Title: Mouse heart metabolites after iron dextran loading and graded total-body gamma irradiation

Mice received intravenous iron dextran, to model transfusional iron overload, or saline, and were then given total-body cesium-137 gamma irradiation at 7 to 11 Gy, split into two fractions, or left unirradiated. Hearts were collected four days after irradiation and extracted for reversed-phase LC-MS metabolomics in positive ion mode. Doses in this range ablate bone marrow, as in conditioning before stem cell transplantation, and radiation also generates oxidative stress that can deplete NAD+ through DNA-repair enzymes.

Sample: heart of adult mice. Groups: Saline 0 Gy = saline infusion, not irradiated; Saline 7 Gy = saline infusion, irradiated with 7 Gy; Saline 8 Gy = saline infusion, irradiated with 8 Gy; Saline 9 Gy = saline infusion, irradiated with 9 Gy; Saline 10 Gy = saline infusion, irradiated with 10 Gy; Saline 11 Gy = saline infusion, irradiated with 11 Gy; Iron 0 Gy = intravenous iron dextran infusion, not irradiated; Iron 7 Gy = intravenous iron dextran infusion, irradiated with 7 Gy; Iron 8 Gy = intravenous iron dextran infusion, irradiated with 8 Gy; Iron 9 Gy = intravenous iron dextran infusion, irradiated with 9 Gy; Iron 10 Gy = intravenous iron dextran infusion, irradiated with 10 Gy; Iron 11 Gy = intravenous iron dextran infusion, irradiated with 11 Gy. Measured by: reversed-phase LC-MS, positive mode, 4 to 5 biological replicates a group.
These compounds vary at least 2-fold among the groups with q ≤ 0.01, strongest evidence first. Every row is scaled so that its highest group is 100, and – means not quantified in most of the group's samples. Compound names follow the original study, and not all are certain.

compound	Saline 0 Gy	Saline 7 Gy	Saline 8 Gy	Saline 9 Gy	Saline 10 Gy	Saline 11 Gy	Iron 0 Gy	Iron 7 Gy	Iron 8 Gy	Iron 9 Gy	Iron 10 Gy	Iron 11 Gy
ADP-ribose	9	19	32	41	92	60	13	33	36	57	97	100
gamma-Glutamylputrescine	5	6	7	10	24	10	10	40	56	44	100	47
NADH	89	83	48	100	75	60	96	49	23	91	53	23
Pantetheine 4'-phosphate	17	18	21	29	100	41	13	32	18	44	62	41
Carnosine	29	27	30	46	38	38	53	57	75	100	79	70
AMP	24	31	84	60	49	87	35	83	100	59	67	97
GMP	19	31	48	61	64	49	33	71	100	52	68	74
UMP	20	21	71	43	68	76	26	78	100	46	85	66
CAR 20:4	55	100	61	63	25	95	80	78	28	63	46	29
Xanthine	65	49	37	100	66	49	71	60	39	98	60	42
Argininosuccinic acid	100	64	56	59	53	27	73	50	20	62	41	57
Indole-3-acetic acid	33	45	42	58	51	42	65	73	87	100	73	59
Adenosine	34	51	45	26	27	82	30	27	77	30	28	100
NAD+	82	94	100	63	26	53	88	66	57	48	31	30
Sphingosine	22	31	29	36	48	36	36	63	100	52	65	59
Putrescine	25	53	50	85	55	69	59	55	100	66	86	68
CAR 18:0	89	87	64	94	42	62	100	45	33	78	60	41
N-Acetylornithine	61	51	50	46	50	46	100	70	64	95	74	59
Dimethylglycine	78	47	42	89	64	82	100	66	58	93	90	55
S-Adenosylhomocysteine	90	72	52	98	90	80	56	55	39	100	87	65

ADP-ribose climbs with radiation dose, from its lowest levels in unirradiated hearts to its highest at 10 to 11 Gy. NAD+ falls at the highest doses, consistent with NAD+ consumption during the DNA damage response. The polyamine derivative gamma-glutamylputrescine is higher in iron-loaded hearts than in saline hearts at every radiation dose, and heart tissue also carries some blood metabolites.